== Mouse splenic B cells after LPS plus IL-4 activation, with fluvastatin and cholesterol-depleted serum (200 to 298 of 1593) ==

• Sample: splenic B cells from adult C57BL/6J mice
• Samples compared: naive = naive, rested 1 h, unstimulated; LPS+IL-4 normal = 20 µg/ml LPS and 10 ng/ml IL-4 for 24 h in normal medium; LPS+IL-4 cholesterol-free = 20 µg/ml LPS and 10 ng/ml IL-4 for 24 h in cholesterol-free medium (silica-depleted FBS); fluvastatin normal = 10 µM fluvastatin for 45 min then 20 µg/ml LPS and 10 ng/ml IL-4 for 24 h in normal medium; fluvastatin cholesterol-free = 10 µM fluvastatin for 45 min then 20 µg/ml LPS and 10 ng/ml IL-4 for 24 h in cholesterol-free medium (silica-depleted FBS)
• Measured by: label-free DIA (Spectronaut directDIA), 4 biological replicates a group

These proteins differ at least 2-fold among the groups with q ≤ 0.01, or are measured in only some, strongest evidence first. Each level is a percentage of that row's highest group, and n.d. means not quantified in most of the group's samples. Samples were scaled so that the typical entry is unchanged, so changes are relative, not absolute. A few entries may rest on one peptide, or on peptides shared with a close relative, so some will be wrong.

• Ddx54 ATP-dependent RNA helicase DDX54: naive = 26, LPS+IL-4 normal = 80, LPS+IL-4 cholesterol-free = 98, fluvastatin normal = 76, fluvastatin cholesterol-free = 100
• Ercc6l DNA excision repair protein ERCC-6-like: naive = 16, LPS+IL-4 normal = 100, LPS+IL-4 cholesterol-free = 83, fluvastatin normal = 57, fluvastatin cholesterol-free = 37
• Rpf2 Ribosome production factor 2 homolog: naive = 27, LPS+IL-4 normal = 88, LPS+IL-4 cholesterol-free = 100, fluvastatin normal = 76, fluvastatin cholesterol-free = 88
• Prmt3 Protein arginine N-methyltransferase 3: naive = 27, LPS+IL-4 normal = 97, LPS+IL-4 cholesterol-free = 100, fluvastatin normal = 97, fluvastatin cholesterol-free = 89
• Rrs1 Ribosome biogenesis regulatory protein homolog: naive = 35, LPS+IL-4 normal = 85, LPS+IL-4 cholesterol-free = 100, fluvastatin normal = 75, fluvastatin cholesterol-free = 99
• Rad51ap1 RAD51-associated protein 1: naive = 19, LPS+IL-4 normal = 91, LPS+IL-4 cholesterol-free = 100, fluvastatin normal = 56, fluvastatin cholesterol-free = 35
• Naf1 H/ACA ribonucleoprotein complex non-core subunit NAF1: naive = 15, LPS+IL-4 normal = 85, LPS+IL-4 cholesterol-free = 100, fluvastatin normal = 82, fluvastatin cholesterol-free = 93
• Nop14 Nucleolar protein 14: naive = 35, LPS+IL-4 normal = 75, LPS+IL-4 cholesterol-free = 96, fluvastatin normal = 70, fluvastatin cholesterol-free = 100
• Ppbp Q9Chemokine subfamily B Cys-X-Cys: naive = 100, LPS+IL-4 normal = 22, LPS+IL-4 cholesterol-free = 8, fluvastatin normal = 28, fluvastatin cholesterol-free = 11
• Mkln1 Muskelin: naive = 15, LPS+IL-4 normal = 98, LPS+IL-4 cholesterol-free = 100, fluvastatin normal = 75, fluvastatin cholesterol-free = 43
• Utp20 Small subunit processome component 20 homolog: naive = 32, LPS+IL-4 normal = 72, LPS+IL-4 cholesterol-free = 89, fluvastatin normal = 71, fluvastatin cholesterol-free = 100
• Nol10 Nucleolar protein 10: naive = 35, LPS+IL-4 normal = 73, LPS+IL-4 cholesterol-free = 88, fluvastatin normal = 74, fluvastatin cholesterol-free = 100
• Stk17b Serine/threonine-protein kinase 17B: naive = 100, LPS+IL-4 normal = 39, LPS+IL-4 cholesterol-free = 34, fluvastatin normal = 41, fluvastatin cholesterol-free = 34
• Atxn10 Ataxin-10: naive = 20, LPS+IL-4 normal = 100, LPS+IL-4 cholesterol-free = 95, fluvastatin normal = 94, fluvastatin cholesterol-free = 71
• Sell L-selectin: naive = 29, LPS+IL-4 normal = 39, LPS+IL-4 cholesterol-free = 10, fluvastatin normal = 100, fluvastatin cholesterol-free = 42
• Riok2 Serine/threonine-protein kinase RIO2: naive = 22, LPS+IL-4 normal = 90, LPS+IL-4 cholesterol-free = 100, fluvastatin normal = 78, fluvastatin cholesterol-free = 82
• Mettl6 tRNA N(3)-cytidine methyltransferase METTL6: naive = 18, LPS+IL-4 normal = 99, LPS+IL-4 cholesterol-free = 100, fluvastatin normal = 70, fluvastatin cholesterol-free = 80
• Dnajc21 DnaJ homolog subfamily C member 21: naive = 27, LPS+IL-4 normal = 90, LPS+IL-4 cholesterol-free = 95, fluvastatin normal = 91, fluvastatin cholesterol-free = 100
• Gphn Gephyrin: naive = 33, LPS+IL-4 normal = 89, LPS+IL-4 cholesterol-free = 100, fluvastatin normal = 80, fluvastatin cholesterol-free = 83
• Kif20a Kinesin-like protein KIF20A: naive = n.d., LPS+IL-4 normal = 100, LPS+IL-4 cholesterol-free = 92, fluvastatin normal = 33, fluvastatin cholesterol-free = 10
• Aldh18a1 Delta-1-pyrroline-5-carboxylate synthase: naive = 35, LPS+IL-4 normal = 64, LPS+IL-4 cholesterol-free = 71, fluvastatin normal = 79, fluvastatin cholesterol-free = 100
• Ttc38 Tetratricopeptide repeat protein 38: naive = 100, LPS+IL-4 normal = 33, LPS+IL-4 cholesterol-free = 26, fluvastatin normal = 31, fluvastatin cholesterol-free = 25
• Srebf2 Sterol regulatory element-binding protein 2: naive = 15, LPS+IL-4 normal = 80, LPS+IL-4 cholesterol-free = 100, fluvastatin normal = 92, fluvastatin cholesterol-free = 89
• Nop53 Ribosome biogenesis protein NOP53: naive = 19, LPS+IL-4 normal = 83, LPS+IL-4 cholesterol-free = 100, fluvastatin normal = 73, fluvastatin cholesterol-free = 70
• Gclm Glutamate--cysteine ligase regulatory subunit: naive = 32, LPS+IL-4 normal = 99, LPS+IL-4 cholesterol-free = 93, fluvastatin normal = 100, fluvastatin cholesterol-free = 78
• Polr1g DNA-directed RNA polymerase I subunit RPA34: naive = 27, LPS+IL-4 normal = 86, LPS+IL-4 cholesterol-free = 99, fluvastatin normal = 80, fluvastatin cholesterol-free = 100
• Pdcd4 Programmed cell death protein 4: naive = 100, LPS+IL-4 normal = 31, LPS+IL-4 cholesterol-free = 28, fluvastatin normal = 36, fluvastatin cholesterol-free = 40
• Atp1b3 Sodium/potassium-transporting ATPase subunit beta-3: naive = 36, LPS+IL-4 normal = 78, LPS+IL-4 cholesterol-free = 84, fluvastatin normal = 82, fluvastatin cholesterol-free = 100
• Noc4l Nucleolar complex protein 4 homolog: naive = 34, LPS+IL-4 normal = 80, LPS+IL-4 cholesterol-free = 97, fluvastatin normal = 76, fluvastatin cholesterol-free = 100
• Tti1 TELO2-interacting protein 1 homolog: naive = 17, LPS+IL-4 normal = 100, LPS+IL-4 cholesterol-free = 91, fluvastatin normal = 81, fluvastatin cholesterol-free = 37
• Afg2a ATPase family gene 2 protein homolog A: naive = 34, LPS+IL-4 normal = 91, LPS+IL-4 cholesterol-free = 100, fluvastatin normal = 91, fluvastatin cholesterol-free = 96
• Bola2 BolA-like protein 2: naive = 13, LPS+IL-4 normal = 100, LPS+IL-4 cholesterol-free = 84, fluvastatin normal = 50, fluvastatin cholesterol-free = 43
• Jakmip1 Janus kinase and microtubule-interacting protein 1: naive = 100, LPS+IL-4 normal = 15, LPS+IL-4 cholesterol-free = 10, fluvastatin normal = 14, fluvastatin cholesterol-free = 13
• Ddx18 ATP-dependent RNA helicase DDX18: naive = 38, LPS+IL-4 normal = 75, LPS+IL-4 cholesterol-free = 87, fluvastatin normal = 73, fluvastatin cholesterol-free = 100
• Slc31a1 High affinity copper uptake protein 1: naive = 25, LPS+IL-4 normal = 86, LPS+IL-4 cholesterol-free = 100, fluvastatin normal = 87, fluvastatin cholesterol-free = 96
• Gfm1 Elongation factor G, mitochondrial: naive = 38, LPS+IL-4 normal = 83, LPS+IL-4 cholesterol-free = 96, fluvastatin normal = 87, fluvastatin cholesterol-free = 100
• Pam16 Mitochondrial import inner membrane translocase subunit TIM16: naive = 27, LPS+IL-4 normal = 76, LPS+IL-4 cholesterol-free = 85, fluvastatin normal = 74, fluvastatin cholesterol-free = 100
• Pyhin1 Pyrin and HIN domain-containing protein 1: naive = 100, LPS+IL-4 normal = 32, LPS+IL-4 cholesterol-free = 31, fluvastatin normal = 38, fluvastatin cholesterol-free = 42
• Polk DNA polymerase kappa: naive = 8, LPS+IL-4 normal = 98, LPS+IL-4 cholesterol-free = 100, fluvastatin normal = 52, fluvastatin cholesterol-free = 62
• Utp6 U3 small nucleolar RNA-associated protein 6 homolog: naive = 36, LPS+IL-4 normal = 76, LPS+IL-4 cholesterol-free = 88, fluvastatin normal = 70, fluvastatin cholesterol-free = 100
• Gpatch4 G patch domain-containing protein 4: naive = 28, LPS+IL-4 normal = 84, LPS+IL-4 cholesterol-free = 100, fluvastatin normal = 80, fluvastatin cholesterol-free = 97
• Ipo5 Importin-5: naive = 30, LPS+IL-4 normal = 100, LPS+IL-4 cholesterol-free = 98, fluvastatin normal = 87, fluvastatin cholesterol-free = 73
• Znhit6 Box C/D snoRNA protein 1: naive = 9, LPS+IL-4 normal = 78, LPS+IL-4 cholesterol-free = 100, fluvastatin normal = 58, fluvastatin cholesterol-free = 76
• Acsl4 Long-chain-fatty-acid--CoA ligase 4: naive = 28, LPS+IL-4 normal = 56, LPS+IL-4 cholesterol-free = 80, fluvastatin normal = 80, fluvastatin cholesterol-free = 100
• Eef1e1 Eukaryotic translation elongation factor 1 epsilon-1: naive = 25, LPS+IL-4 normal = 100, LPS+IL-4 cholesterol-free = 75, fluvastatin normal = 65, fluvastatin cholesterol-free = 78
• Imp3 U3 small nucleolar ribonucleoprotein protein IMP3: naive = 37, LPS+IL-4 normal = 74, LPS+IL-4 cholesterol-free = 82, fluvastatin normal = 71, fluvastatin cholesterol-free = 100
• Bop1 Ribosome biogenesis protein BOP1: naive = 39, LPS+IL-4 normal = 87, LPS+IL-4 cholesterol-free = 100, fluvastatin normal = 83, fluvastatin cholesterol-free = 96
• Aebp2 Zinc finger protein AEBP2: naive = 23, LPS+IL-4 normal = 100, LPS+IL-4 cholesterol-free = 97, fluvastatin normal = 72, fluvastatin cholesterol-free = 57
• Arhgef18 Rho guanine nucleotide exchange factor 18: naive = 100, LPS+IL-4 normal = 23, LPS+IL-4 cholesterol-free = 22, fluvastatin normal = 33, fluvastatin cholesterol-free = 20
• Pwp1 Periodic tryptophan protein 1 homolog: naive = 35, LPS+IL-4 normal = 90, LPS+IL-4 cholesterol-free = 100, fluvastatin normal = 90, fluvastatin cholesterol-free = 98
• Ammecr1 Nuclear protein AMMECR1: naive = 23, LPS+IL-4 normal = 100, LPS+IL-4 cholesterol-free = 83, fluvastatin normal = 71, fluvastatin cholesterol-free = 64
• Srpk1 SRSF protein kinase 1: naive = 34, LPS+IL-4 normal = 95, LPS+IL-4 cholesterol-free = 100, fluvastatin normal = 89, fluvastatin cholesterol-free = 81
• Ddx56 Probable ATP-dependent RNA helicase DDX56: naive = 37, LPS+IL-4 normal = 89, LPS+IL-4 cholesterol-free = 94, fluvastatin normal = 80, fluvastatin cholesterol-free = 100
• Tdg G/T mismatch-specific thymine DNA glycosylase: naive = 26, LPS+IL-4 normal = 75, LPS+IL-4 cholesterol-free = 90, fluvastatin normal = 80, fluvastatin cholesterol-free = 100
• Tbl3 Transducin beta-like protein 3: naive = 39, LPS+IL-4 normal = 84, LPS+IL-4 cholesterol-free = 98, fluvastatin normal = 79, fluvastatin cholesterol-free = 100
• Tfb2m Dimethyladenosine transferase 2, mitochondrial: naive = 20, LPS+IL-4 normal = 78, LPS+IL-4 cholesterol-free = 85, fluvastatin normal = 73, fluvastatin cholesterol-free = 100
• Nufip2 FMR1-interacting protein NUFIP2: naive = 25, LPS+IL-4 normal = 92, LPS+IL-4 cholesterol-free = 100, fluvastatin normal = 88, fluvastatin cholesterol-free = 82
• Ivns1abp Influenza virus NS1A-binding protein homolog: naive = 33, LPS+IL-4 normal = 100, LPS+IL-4 cholesterol-free = 97, fluvastatin normal = 93, fluvastatin cholesterol-free = 75
• Kif20b Kinesin-like protein KIF20B: naive = 15, LPS+IL-4 normal = 89, LPS+IL-4 cholesterol-free = 100, fluvastatin normal = 51, fluvastatin cholesterol-free = 48
• Cad Multifunctional protein CAD: naive = 37, LPS+IL-4 normal = 98, LPS+IL-4 cholesterol-free = 100, fluvastatin normal = 90, fluvastatin cholesterol-free = 84
• Pabpc1 Polyadenylate-binding protein 1: naive = 40, LPS+IL-4 normal = 96, LPS+IL-4 cholesterol-free = 98, fluvastatin normal = 93, fluvastatin cholesterol-free = 100
• Mif4gd MIF4G domain-containing protein: naive = 25, LPS+IL-4 normal = 100, LPS+IL-4 cholesterol-free = 64, fluvastatin normal = 68, fluvastatin cholesterol-free = 39
• Tsr3 18S rRNA aminocarboxypropyltransferase: naive = 13, LPS+IL-4 normal = 91, LPS+IL-4 cholesterol-free = 100, fluvastatin normal = 68, fluvastatin cholesterol-free = 65
• Cd40 Tumor necrosis factor receptor superfamily member 5: naive = 27, LPS+IL-4 normal = 90, LPS+IL-4 cholesterol-free = 100, fluvastatin normal = 88, fluvastatin cholesterol-free = 97
• Nt5dc3 5'-nucleotidase domain-containing protein 3: naive = 25, LPS+IL-4 normal = 68, LPS+IL-4 cholesterol-free = 88, fluvastatin normal = 79, fluvastatin cholesterol-free = 100
• Ppan Suppressor of SWI4 1 homolog: naive = 34, LPS+IL-4 normal = 72, LPS+IL-4 cholesterol-free = 84, fluvastatin normal = 68, fluvastatin cholesterol-free = 100
• Pabpc4 A3Polyadenylate-binding protein: naive = 36, LPS+IL-4 normal = 100, LPS+IL-4 cholesterol-free = 98, fluvastatin normal = 92, fluvastatin cholesterol-free = 96
• Dok3 Docking protein 3: naive = 100, LPS+IL-4 normal = 31, LPS+IL-4 cholesterol-free = 25, fluvastatin normal = 34, fluvastatin cholesterol-free = 27
• Prrc2b Protein PRRC2B: naive = 9, LPS+IL-4 normal = 83, LPS+IL-4 cholesterol-free = 92, fluvastatin normal = 100, fluvastatin cholesterol-free = 90
• Rsl1d1 Ribosomal L1 domain-containing protein 1: naive = 39, LPS+IL-4 normal = 82, LPS+IL-4 cholesterol-free = 97, fluvastatin normal = 75, fluvastatin cholesterol-free = 100
• Znf22 Zinc finger protein 22: naive = 100, LPS+IL-4 normal = 30, LPS+IL-4 cholesterol-free = 27, fluvastatin normal = 35, fluvastatin cholesterol-free = 33
• Wdr74 WD repeat-containing protein 74: naive = 38, LPS+IL-4 normal = 78, LPS+IL-4 cholesterol-free = 92, fluvastatin normal = 74, fluvastatin cholesterol-free = 100
• Cd36 Platelet glycoprotein 4: naive = 19, LPS+IL-4 normal = 74, LPS+IL-4 cholesterol-free = 100, fluvastatin normal = 44, fluvastatin cholesterol-free = 76
• Sqle Squalene monooxygenase: naive = n.d., LPS+IL-4 normal = 27, LPS+IL-4 cholesterol-free = 62, fluvastatin normal = 66, fluvastatin cholesterol-free = 100
• Klf2 Krueppel-like factor 2: naive = 38, LPS+IL-4 normal = 9, LPS+IL-4 cholesterol-free = n.d., fluvastatin normal = 100, fluvastatin cholesterol-free = 33
• Pus7 Pseudouridylate synthase 7 homolog: naive = 36, LPS+IL-4 normal = 90, LPS+IL-4 cholesterol-free = 100, fluvastatin normal = 89, fluvastatin cholesterol-free = 91
• Utp15 U3 small nucleolar RNA-associated protein 15 homolog: naive = 40, LPS+IL-4 normal = 75, LPS+IL-4 cholesterol-free = 87, fluvastatin normal = 72, fluvastatin cholesterol-free = 100
• Nolc1 Nucleolar and coiled-body phosphoprotein 1: naive = 33, LPS+IL-4 normal = 74, LPS+IL-4 cholesterol-free = 86, fluvastatin normal = 70, fluvastatin cholesterol-free = 100
• Zfp292 Zinc finger protein 292: naive = 100, LPS+IL-4 normal = n.d., LPS+IL-4 cholesterol-free = n.d., fluvastatin normal = 11, fluvastatin cholesterol-free = n.d.
• Siglec10 Sialic acid-binding Ig-like lectin 10: naive = 100, LPS+IL-4 normal = 38, LPS+IL-4 cholesterol-free = 20, fluvastatin normal = 53, fluvastatin cholesterol-free = 19
• Herc1 E9HECT and RLD domain containing E3 ubiquitin protein ligase family member 1: naive = 11, LPS+IL-4 normal = 100, LPS+IL-4 cholesterol-free = 88, fluvastatin normal = 47, fluvastatin cholesterol-free = 33
• Gins2 DNA replication complex GINS protein PSF2: naive = n.d., LPS+IL-4 normal = 100, LPS+IL-4 cholesterol-free = 8, fluvastatin normal = n.d., fluvastatin cholesterol-free = n.d.
• Gars1 Glycine--tRNA ligase: naive = 40, LPS+IL-4 normal = 81, LPS+IL-4 cholesterol-free = 82, fluvastatin normal = 100, fluvastatin cholesterol-free = 86
• Nfkb2 Nuclear factor NF-kappa-B p100 subunit: naive = 44, LPS+IL-4 normal = 95, LPS+IL-4 cholesterol-free = 100, fluvastatin normal = 91, fluvastatin cholesterol-free = 100
• Bcl2l1 Bcl-2-like protein 1: naive = 20, LPS+IL-4 normal = 79, LPS+IL-4 cholesterol-free = 97, fluvastatin normal = 76, fluvastatin cholesterol-free = 100
• Ahsa2 Activator of 90 kDa heat shock protein ATPase homolog 2: naive = 27, LPS+IL-4 normal = 100, LPS+IL-4 cholesterol-free = 100, fluvastatin normal = 72, fluvastatin cholesterol-free = 78
• Dot1l H9Histone-lysine N-methyltransferase, H3 lysine-79 specific: naive = 9, LPS+IL-4 normal = 67, LPS+IL-4 cholesterol-free = 100, fluvastatin normal = 54, fluvastatin cholesterol-free = 93
• Yrdc Threonylcarbamoyl-AMP synthase: naive = 32, LPS+IL-4 normal = 91, LPS+IL-4 cholesterol-free = 100, fluvastatin normal = 84, fluvastatin cholesterol-free = 100
• Caprin1 Caprin-1: naive = 30, LPS+IL-4 normal = 96, LPS+IL-4 cholesterol-free = 100, fluvastatin normal = 90, fluvastatin cholesterol-free = 90
• C4b Complement C4-B: naive = 100, LPS+IL-4 normal = 16, LPS+IL-4 cholesterol-free = 27, fluvastatin normal = 14, fluvastatin cholesterol-free = 24
• Naa50 N-alpha-acetyltransferase 50: naive = 38, LPS+IL-4 normal = 99, LPS+IL-4 cholesterol-free = 100, fluvastatin normal = 87, fluvastatin cholesterol-free = 81
• Dut Deoxyuridine 5'-triphosphate nucleotidohydrolase: naive = 19, LPS+IL-4 normal = 100, LPS+IL-4 cholesterol-free = 96, fluvastatin normal = 64, fluvastatin cholesterol-free = 49
• Cdk6 Cyclin-dependent kinase 6: naive = 30, LPS+IL-4 normal = 100, LPS+IL-4 cholesterol-free = 100, fluvastatin normal = 91, fluvastatin cholesterol-free = 81
• St6galnac4 Alpha-N-acetyl-neuraminyl-2,3-beta-galactosyl-1,3-N-acetyl-galactosaminide alpha-2,6-sialyltransferase: naive = 10, LPS+IL-4 normal = 84, LPS+IL-4 cholesterol-free = 100, fluvastatin normal = 58, fluvastatin cholesterol-free = 61
• Chtf18 Chromosome transmission fidelity protein 18 homolog: naive = 18, LPS+IL-4 normal = 100, LPS+IL-4 cholesterol-free = 93, fluvastatin normal = 59, fluvastatin cholesterol-free = 23
• Ftsj1 tRNA (cytidine(32)/guanosine(34)-2'-O)-methyltransferase: naive = 20, LPS+IL-4 normal = 100, LPS+IL-4 cholesterol-free = 97, fluvastatin normal = 90, fluvastatin cholesterol-free = 77
• Bysl Bystin: naive = 39, LPS+IL-4 normal = 86, LPS+IL-4 cholesterol-free = 100, fluvastatin normal = 87, fluvastatin cholesterol-free = 100
• Aimp2 Aminoacyl tRNA synthase complex-interacting multifunctional protein 2: naive = 41, LPS+IL-4 normal = 94, LPS+IL-4 cholesterol-free = 100, fluvastatin normal = 95, fluvastatin cholesterol-free = 99
• Hsph1 Heat shock protein 105 kDa: naive = 41, LPS+IL-4 normal = 92, LPS+IL-4 cholesterol-free = 100, fluvastatin normal = 74, fluvastatin cholesterol-free = 71